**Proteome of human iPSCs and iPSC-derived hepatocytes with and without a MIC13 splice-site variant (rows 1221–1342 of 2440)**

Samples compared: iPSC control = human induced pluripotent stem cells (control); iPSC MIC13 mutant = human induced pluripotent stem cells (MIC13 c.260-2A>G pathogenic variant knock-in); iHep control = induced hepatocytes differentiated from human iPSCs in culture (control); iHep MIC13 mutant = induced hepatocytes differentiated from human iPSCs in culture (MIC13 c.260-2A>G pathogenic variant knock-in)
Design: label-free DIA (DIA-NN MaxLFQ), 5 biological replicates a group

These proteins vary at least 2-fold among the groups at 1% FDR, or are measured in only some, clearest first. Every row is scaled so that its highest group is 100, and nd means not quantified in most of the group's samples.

Prostaglandin F2 receptor negative regulator (PTGFRN) [Q9P2B2]: iPSC control = 50, iPSC MIC13 mutant = 42, iHep control = 77, iHep MIC13 mutant = 100; Leukotriene A-4 hydrolase (LTA4H) [P09960]: iPSC control = 72, iPSC MIC13 mutant = 100, iHep control = 41, iHep MIC13 mutant = 45; Cellular retinoic acid-binding protein 2 (CRABP2) [P29373]: iPSC control = 55, iPSC MIC13 mutant = 100, iHep control = 35, iHep MIC13 mutant = 52; Vesicle-associated membrane protein 3 (VAMP3) [Q15836]: iPSC control = 49, iPSC MIC13 mutant = 42, iHep control = 95, iHep MIC13 mutant = 100; Adenylate cyclase type 6 (ADCY6) [O43306]: iPSC control = nd, iPSC MIC13 mutant = 34, iHep control = 83, iHep MIC13 mutant = 100; Septin-7 (SEPTIN7) [Q16181]: iPSC control = 42, iPSC MIC13 mutant = 52, iHep control = 99, iHep MIC13 mutant = 100; 1-phosphatidylinositol 4,5-bisphosphate phosphodiesterase delta-3 (PLCD3) [Q8N3E9]: iPSC control = 36, iPSC MIC13 mutant = nd, iHep control = 99, iHep MIC13 mutant = 100; DGAT1/2-independent enzyme synthesizing storage lipids (TMEM68) [Q96MH6]: iPSC control = 36, iPSC MIC13 mutant = 35, iHep control = 85, iHep MIC13 mutant = 100; Regulator of nonsense transcripts 3B (UPF3B) [Q9BZI7]: iPSC control = 83, iPSC MIC13 mutant = 100, iHep control = 29, iHep MIC13 mutant = 44; Exportin-1 (XPO1) [O14980]: iPSC control = 100, iPSC MIC13 mutant = 95, iHep control = 46, iHep MIC13 mutant = 47; Zinc finger protein 7 (ZNF7) [P17097]: iPSC control = 100, iPSC MIC13 mutant = 87, iHep control = 25, iHep MIC13 mutant = 36; Carnitine O-palmitoyltransferase 1, liver isoform (CPT1A) [P50416]: iPSC control = 100, iPSC MIC13 mutant = 38, iHep control = 85, iHep MIC13 mutant = 49.
Single-stranded DNA-binding protein 3 (SSBP3) [Q9BWW4]: iPSC control = 86, iPSC MIC13 mutant = 100, iHep control = 34, iHep MIC13 mutant = 33; 28S rRNA (cytosine-C(5))-methyltransferase (NSUN5) [Q96P11]: iPSC control = 100, iPSC MIC13 mutant = 96, iHep control = 48, iHep MIC13 mutant = 47; Ras-related protein Rab-27A (RAB27A) [P51159]: iPSC control = 45, iPSC MIC13 mutant = 39, iHep control = 100, iHep MIC13 mutant = 93; Sorting nexin-3 (SNX3) [O60493]: iPSC control = 50, iPSC MIC13 mutant = 43, iHep control = 100, iHep MIC13 mutant = 95; Serine/threonine-protein kinase VRK2 (VRK2) [Q86Y07]: iPSC control = 100, iPSC MIC13 mutant = 86, iHep control = 41, iHep MIC13 mutant = 35; DNA-directed RNA polymerase II subunit RPB9 (POLR2I) [P36954]: iPSC control = 95, iPSC MIC13 mutant = 100, iHep control = 41, iHep MIC13 mutant = 44; Protein FAM76B (FAM76B) [Q5HYJ3]: iPSC control = 92, iPSC MIC13 mutant = 100, iHep control = nd, iHep MIC13 mutant = 29; Condensin complex subunit 2 (NCAPH) [Q15003]: iPSC control = 68, iPSC MIC13 mutant = 100, iHep control = 24, iHep MIC13 mutant = nd; General transcription factor 3C polypeptide 2 (GTF3C2) [Q8WUA4]: iPSC control = 100, iPSC MIC13 mutant = 89, iHep control = 43, iHep MIC13 mutant = 46; L-lactate dehydrogenase A chain (LDHA) [P00338]: iPSC control = 83, iPSC MIC13 mutant = 100, iHep control = 37, iHep MIC13 mutant = 47; WD repeat-containing protein 36 (WDR36) [Q8NI36]: iPSC control = 100, iPSC MIC13 mutant = 72, iHep control = 38, iHep MIC13 mutant = 45; Coiled-coil domain-containing protein 90B, mitochondrial (CCDC90B) [Q9GZT6]: iPSC control = 50, iPSC MIC13 mutant = 36, iHep control = 93, iHep MIC13 mutant = 100.
Phosducin-like protein 3 (PDCL3) [Q9H2J4]: iPSC control = 87, iPSC MIC13 mutant = 100, iHep control = 38, iHep MIC13 mutant = 28; Histone PARylation factor 1 (HPF1) [Q9NWY4]: iPSC control = 73, iPSC MIC13 mutant = 100, iHep control = 41, iHep MIC13 mutant = 41; 3-hydroxyisobutyryl-CoA hydrolase, mitochondrial (HIBCH) [Q6NVY1]: iPSC control = 37, iPSC MIC13 mutant = 38, iHep control = 100, iHep MIC13 mutant = 96; SWI/SNF-related matrix-associated actin-dependent regulator of chromatin subfamily A member 4 (SMARCA4) [P51532]: iPSC control = 90, iPSC MIC13 mutant = 100, iHep control = 46, iHep MIC13 mutant = 53; Serpin B9 (SERPINB9) [P50453]: iPSC control = 61, iPSC MIC13 mutant = 41, iHep control = 95, iHep MIC13 mutant = 100; Serine/threonine-protein kinase N3 (PKN3) [Q6P5Z2]: iPSC control = 100, iPSC MIC13 mutant = 85, iHep control = 33, iHep MIC13 mutant = 40; ELAV-like protein 1 (ELAVL1) [Q15717]: iPSC control = 52, iPSC MIC13 mutant = 40, iHep control = 100, iHep MIC13 mutant = 99; Alpha-2-macroglobulin receptor-associated protein (LRPAP1) [P30533]: iPSC control = 51, iPSC MIC13 mutant = 40, iHep control = 89, iHep MIC13 mutant = 100; Bcl-2-like protein 1 (BCL2L1) [Q07817]: iPSC control = 57, iPSC MIC13 mutant = 44, iHep control = 100, iHep MIC13 mutant = 86; Methylmalonic aciduria type A protein, mitochondrial (MMAA) [Q8IVH4]: iPSC control = 36, iPSC MIC13 mutant = nd, iHep control = 100, iHep MIC13 mutant = 87; Prolyl 3-hydroxylase 1 (P3H1) [Q32P28]: iPSC control = 49, iPSC MIC13 mutant = 44, iHep control = 87, iHep MIC13 mutant = 100; Sickle tail protein homolog (KIAA1217) [Q5T5P2]: iPSC control = 53, iPSC MIC13 mutant = 43, iHep control = 95, iHep MIC13 mutant = 100.
Cullin-1 (CUL1) [Q13616]: iPSC control = 86, iPSC MIC13 mutant = 100, iHep control = 43, iHep MIC13 mutant = 47; Epimerase family protein SDR39U1 (SDR39U1) [Q9NRG7]: iPSC control = 39, iPSC MIC13 mutant = 39, iHep control = 85, iHep MIC13 mutant = 100; Abl interactor 2 (ABI2) [Q9NYB9]: iPSC control = 82, iPSC MIC13 mutant = 100, iHep control = 40, iHep MIC13 mutant = 45; Malectin (MLEC) [Q14165]: iPSC control = 58, iPSC MIC13 mutant = 39, iHep control = 100, iHep MIC13 mutant = 97; Ribosomal RNA-processing protein 8 (RRP8) [O43159]: iPSC control = 57, iPSC MIC13 mutant = 35, iHep control = 100, iHep MIC13 mutant = 93; Vesicle transport protein GOT1B (GOLT1B) [Q9Y3E0]: iPSC control = 44, iPSC MIC13 mutant = 38, iHep control = 90, iHep MIC13 mutant = 100; Splicing factor YJU2 (YJU2) [Q9BW85]: iPSC control = 85, iPSC MIC13 mutant = 100, iHep control = 23, iHep MIC13 mutant = 24; Ribonuclease P protein subunit p30 (RPP30) [P78346]: iPSC control = 100, iPSC MIC13 mutant = 85, iHep control = 44, iHep MIC13 mutant = 41; NHS-like protein 3 (NHSL3) [Q9P206]: iPSC control = 51, iPSC MIC13 mutant = 43, iHep control = 100, iHep MIC13 mutant = 92; Collagen alpha-1(I) chain (COL1A1) [P02452]: iPSC control = 40, iPSC MIC13 mutant = 37, iHep control = 37, iHep MIC13 mutant = 100; Delta(24)-sterol reductase (DHCR24) [Q15392]: iPSC control = 100, iPSC MIC13 mutant = 80, iHep control = 47, iHep MIC13 mutant = 44; NADH-cytochrome b5 reductase 2 (CYB5R2) [Q6BCY4]: iPSC control = 72, iPSC MIC13 mutant = 100, iHep control = nd, iHep MIC13 mutant = 32.
Chromodomain-helicase-DNA-binding protein 4 (CHD4) [Q14839]: iPSC control = 90, iPSC MIC13 mutant = 100, iHep control = 41, iHep MIC13 mutant = 49; Cysteine and histidine-rich domain-containing protein 1 (CHORDC1) [Q9UHD1]: iPSC control = 100, iPSC MIC13 mutant = 96, iHep control = 42, iHep MIC13 mutant = 42; Phosphoglycerate mutase 1 (PGAM1) [P18669]: iPSC control = 64, iPSC MIC13 mutant = 100, iHep control = 40, iHep MIC13 mutant = 49; Omega-amidase NIT2 (NIT2) [Q9NQR4]: iPSC control = 42, iPSC MIC13 mutant = 41, iHep control = 100, iHep MIC13 mutant = 97; G-rich sequence factor 1 (GRSF1) [Q12849]: iPSC control = 100, iPSC MIC13 mutant = 88, iHep control = 53, iHep MIC13 mutant = 41; Ras-related protein Rap-2c (RAP2C) [Q9Y3L5]: iPSC control = 43, iPSC MIC13 mutant = 29, iHep control = 93, iHep MIC13 mutant = 100; Carboxymethylenebutenolidase homolog (CMBL) [Q96DG6]: iPSC control = 34, iPSC MIC13 mutant = 49, iHep control = 93, iHep MIC13 mutant = 100; Protein mono-ADP-ribosyltransferase PARP14 (PARP14) [Q460N5]: iPSC control = 39, iPSC MIC13 mutant = 48, iHep control = 100, iHep MIC13 mutant = 77; Multiple inositol polyphosphate phosphatase 1 (MINPP1) [Q9UNW1]: iPSC control = 99, iPSC MIC13 mutant = 100, iHep control = 22, iHep MIC13 mutant = 35; Nucleoporin NDC1 (NDC1) [Q9BTX1]: iPSC control = 100, iPSC MIC13 mutant = 86, iHep control = 38, iHep MIC13 mutant = 43; Kinesin-like protein KIF2A (KIF2A) [O00139]: iPSC control = 80, iPSC MIC13 mutant = 100, iHep control = 43, iHep MIC13 mutant = 41; Zinc finger protein 250 (ZNF250) [P15622]: iPSC control = 100, iPSC MIC13 mutant = 95, iHep control = 26, iHep MIC13 mutant = 42.
Vesicle-trafficking protein SEC22a (SEC22A) [Q96IW7]: iPSC control = 43, iPSC MIC13 mutant = 41, iHep control = 80, iHep MIC13 mutant = 100; Alpha-aminoadipic semialdehyde synthase, mitochondrial (AASS) [Q9UDR5]: iPSC control = 100, iPSC MIC13 mutant = 88, iHep control = 44, iHep MIC13 mutant = 44; Ras-related protein Rab-3D (RAB3D) [O95716]: iPSC control = 35, iPSC MIC13 mutant = 34, iHep control = 86, iHep MIC13 mutant = 100; Catenin alpha-1 (CTNNA1) [P35221]: iPSC control = 55, iPSC MIC13 mutant = 48, iHep control = 98, iHep MIC13 mutant = 100; Pyruvate dehydrogenase E1 component subunit alpha, somatic form, mitochondrial (PDHA1) [P08559]: iPSC control = 46, iPSC MIC13 mutant = 41, iHep control = 94, iHep MIC13 mutant = 100; Microtubule-associated protein 1 light chain 3 beta 2 (MAP1LC3B2/MAP1LC3B) [A6NCE7]: iPSC control = 100, iPSC MIC13 mutant = 88, iHep control = 31, iHep MIC13 mutant = 37; Endonuclease G, mitochondrial (ENDOG) [Q14249]: iPSC control = 46, iPSC MIC13 mutant = 43, iHep control = 100, iHep MIC13 mutant = 67; Ribonuclease P protein subunit p40 (RPP40) [O75818]: iPSC control = 100, iPSC MIC13 mutant = 81, iHep control = 40, iHep MIC13 mutant = 41; Extended synaptotagmin-2 (ESYT2) [A0FGR8]: iPSC control = 47, iPSC MIC13 mutant = 48, iHep control = 88, iHep MIC13 mutant = 100; DNA mismatch repair protein Msh3 (MSH3) [P20585]: iPSC control = 100, iPSC MIC13 mutant = 97, iHep control = 33, iHep MIC13 mutant = 39; Pyruvate dehydrogenase protein X component, mitochondrial (PDHX) [O00330]: iPSC control = 44, iPSC MIC13 mutant = 38, iHep control = 100, iHep MIC13 mutant = 86; Serine/threonine-protein kinase Nek7 (NEK7) [Q8TDX7]: iPSC control = 32, iPSC MIC13 mutant = 48, iHep control = 90, iHep MIC13 mutant = 100.
Small ribosomal subunit protein uS4 (RPS9) [P46781]: iPSC control = 91, iPSC MIC13 mutant = 100, iHep control = 39, iHep MIC13 mutant = 45; PH domain leucine-rich repeat-containing protein phosphatase 1 (PHLPP1) [O60346]: iPSC control = 100, iPSC MIC13 mutant = 83, iHep control = 16, iHep MIC13 mutant = nd; MTOR-associated protein MEAK7 (MEAK7) [Q6P9B6]: iPSC control = 42, iPSC MIC13 mutant = 41, iHep control = 100, iHep MIC13 mutant = 92; Unconventional myosin-VI (MYO6) [Q9UM54]: iPSC control = 33, iPSC MIC13 mutant = 43, iHep control = 84, iHep MIC13 mutant = 100; Nuclear pore complex protein Nup153 (NUP153) [P49790]: iPSC control = 100, iPSC MIC13 mutant = 81, iHep control = 46, iHep MIC13 mutant = 43; Elongator complex protein 2 (ELP2) [Q6IA86]: iPSC control = 80, iPSC MIC13 mutant = 100, iHep control = 43, iHep MIC13 mutant = 42; E3 ubiquitin-protein ligase rififylin (RFFL) [Q8WZ73]: iPSC control = 44, iPSC MIC13 mutant = 40, iHep control = 95, iHep MIC13 mutant = 100; Receptor-type tyrosine-protein phosphatase kappa (PTPRK) [Q15262]: iPSC control = 58, iPSC MIC13 mutant = 46, iHep control = 100, iHep MIC13 mutant = 95; Neutral cholesterol ester hydrolase 1 (NCEH1) [Q6PIU2]: iPSC control = 45, iPSC MIC13 mutant = 29, iHep control = 100, iHep MIC13 mutant = 82; Immunity-related GTPase family Q protein (IRGQ) [Q8WZA9]: iPSC control = 64, iPSC MIC13 mutant = 100, iHep control = 45, iHep MIC13 mutant = 36; Glucoside xylosyltransferase 1 (GXYLT1) [Q4G148]: iPSC control = 42, iPSC MIC13 mutant = 42, iHep control = 97, iHep MIC13 mutant = 100; Beta-2-microglobulin (B2M) [P61769]: iPSC control = 35, iPSC MIC13 mutant = 32, iHep control = 100, iHep MIC13 mutant = 70.
Ornithine aminotransferase, mitochondrial (OAT) [P04181]: iPSC control = 61, iPSC MIC13 mutant = 39, iHep control = 100, iHep MIC13 mutant = 68; Anaphase-promoting complex subunit 4 (ANAPC4) [Q9UJX5]: iPSC control = 94, iPSC MIC13 mutant = 100, iHep control = 30, iHep MIC13 mutant = 37; HAUS augmin-like complex subunit 8 (HAUS8) [Q9BT25]: iPSC control = 100, iPSC MIC13 mutant = 95, iHep control = 25, iHep MIC13 mutant = nd; Aryl hydrocarbon receptor nuclear translocator (ARNT) [P27540]: iPSC control = 16, iPSC MIC13 mutant = 20, iHep control = 84, iHep MIC13 mutant = 100; RelA-associated inhibitor (PPP1R13L) [Q8WUF5]: iPSC control = 47, iPSC MIC13 mutant = 39, iHep control = 100, iHep MIC13 mutant = 84; Acylglycerol kinase, mitochondrial (AGK) [Q53H12]: iPSC control = 53, iPSC MIC13 mutant = 43, iHep control = 96, iHep MIC13 mutant = 100; Leucine-rich PPR motif-containing protein, mitochondrial (LRPPRC) [P42704]: iPSC control = 100, iPSC MIC13 mutant = 92, iHep control = 41, iHep MIC13 mutant = 42; Squalene monooxygenase (SQLE) [Q14534]: iPSC control = 100, iPSC MIC13 mutant = 73, iHep control = 49, iHep MIC13 mutant = 44; Presequence protease, mitochondrial (PITRM1) [Q5JRX3]: iPSC control = 52, iPSC MIC13 mutant = 47, iHep control = 96, iHep MIC13 mutant = 100; Small ubiquitin-related modifier 2 (SUMO2) [P61956]: iPSC control = 100, iPSC MIC13 mutant = 83, iHep control = 35, iHep MIC13 mutant = 43; Peptidyl-prolyl cis-trans isomerase-like 4 (PPIL4) [Q8WUA2]: iPSC control = 100, iPSC MIC13 mutant = 97, iHep control = 40, iHep MIC13 mutant = 50; ATP-citrate synthase (ACLY) [P53396]: iPSC control = 80, iPSC MIC13 mutant = 100, iHep control = 45, iHep MIC13 mutant = 44.
Protein cordon-bleu (COBL) [O75128]: iPSC control = 56, iPSC MIC13 mutant = 41, iHep control = 95, iHep MIC13 mutant = 100; Methyl-CpG-binding domain protein 3 (MBD3) [O95983]: iPSC control = 93, iPSC MIC13 mutant = 100, iHep control = 38, iHep MIC13 mutant = 48; Vesicle transport protein USE1 (USE1) [Q9NZ43]: iPSC control = 41, iPSC MIC13 mutant = 41, iHep control = 92, iHep MIC13 mutant = 100; U3 small nucleolar RNA-associated protein NOL7 (NOL7) [Q9UMY1]: iPSC control = 100, iPSC MIC13 mutant = 76, iHep control = 46, iHep MIC13 mutant = 39; Transcriptional repressor CTCF (CTCF) [P49711]: iPSC control = 100, iPSC MIC13 mutant = 95, iHep control = 46, iHep MIC13 mutant = 54; Tubulin-specific chaperone E (TBCE) [Q15813]: iPSC control = 83, iPSC MIC13 mutant = 100, iHep control = 42, iHep MIC13 mutant = 49; Aminoacylase-1 (ACY1) [Q03154]: iPSC control = 38, iPSC MIC13 mutant = 53, iHep control = 100, iHep MIC13 mutant = 97; Translocon-associated protein subunit gamma (SSR3) [Q9UNL2]: iPSC control = 43, iPSC MIC13 mutant = 39, iHep control = 100, iHep MIC13 mutant = 81; La-related protein 1 (LARP1) [Q6PKG0]: iPSC control = 88, iPSC MIC13 mutant = 100, iHep control = 47, iHep MIC13 mutant = 47; V-type proton ATPase 116 kDa subunit a 3 (TCIRG1) [Q13488]: iPSC control = 37, iPSC MIC13 mutant = 38, iHep control = 85, iHep MIC13 mutant = 100; Lamin-B1 (LMNB1) [P20700]: iPSC control = 100, iPSC MIC13 mutant = 61, iHep control = 44, iHep MIC13 mutant = 32; 2-hydroxyacyl-CoA lyase 2 (ILVBL) [A1L0T0]: iPSC control = 45, iPSC MIC13 mutant = 45, iHep control = 100, iHep MIC13 mutant = 93.
Cytochrome b-c1 complex subunit 1, mitochondrial (UQCRC1) [P31930]: iPSC control = 56, iPSC MIC13 mutant = 44, iHep control = 100, iHep MIC13 mutant = 95; Phosphatidylinositol-binding clathrin assembly protein (PICALM) [Q13492]: iPSC control = 41, iPSC MIC13 mutant = 33, iHep control = 100, iHep MIC13 mutant = 82; Protein SGT1 homolog (SUGT1) [Q9Y2Z0]: iPSC control = 88, iPSC MIC13 mutant = 100, iHep control = 48, iHep MIC13 mutant = 48; Deaminated glutathione amidase (NIT1) [Q86X76]: iPSC control = 48, iPSC MIC13 mutant = 57, iHep control = 100, iHep MIC13 mutant = 100; Eukaryotic translation initiation factor 3 subunit D (EIF3D) [O15371]: iPSC control = 100, iPSC MIC13 mutant = 94, iHep control = 51, iHep MIC13 mutant = 48; 2-amino-3-ketobutyrate coenzyme A ligase, mitochondrial (GCAT) [O75600]: iPSC control = 55, iPSC MIC13 mutant = 35, iHep control = 100, iHep MIC13 mutant = 69; Malonyl-CoA decarboxylase, mitochondrial (MLYCD) [O95822]: iPSC control = 56, iPSC MIC13 mutant = 39, iHep control = 94, iHep MIC13 mutant = 100; Sulfhydryl oxidase 2 (QSOX2) [Q6ZRP7]: iPSC control = 100, iPSC MIC13 mutant = 85, iHep control = 43, iHep MIC13 mutant = 47; DCN1-like protein 5 (DCUN1D5) [Q9BTE7]: iPSC control = 87, iPSC MIC13 mutant = 100, iHep control = 27, iHep MIC13 mutant = 24; Protein YIPF5 (YIPF5) [Q969M3]: iPSC control = 29, iPSC MIC13 mutant = 42, iHep control = 100, iHep MIC13 mutant = 79; Gamma-enolase (ENO2) [P09104]: iPSC control = 63, iPSC MIC13 mutant = 100, iHep control = 37, iHep MIC13 mutant = 48; Proline-rich protein PRCC (PRCC) [Q92733]: iPSC control = 99, iPSC MIC13 mutant = 100, iHep control = 42, iHep MIC13 mutant = 45.
Replication factor C subunit 5 (RFC5) [P40937]: iPSC control = 96, iPSC MIC13 mutant = 100, iHep control = 43, iHep MIC13 mutant = 45; Rho-related GTP-binding protein RhoG (RHOG) [P84095]: iPSC control = 54, iPSC MIC13 mutant = 38, iHep control = 100, iHep MIC13 mutant = 83.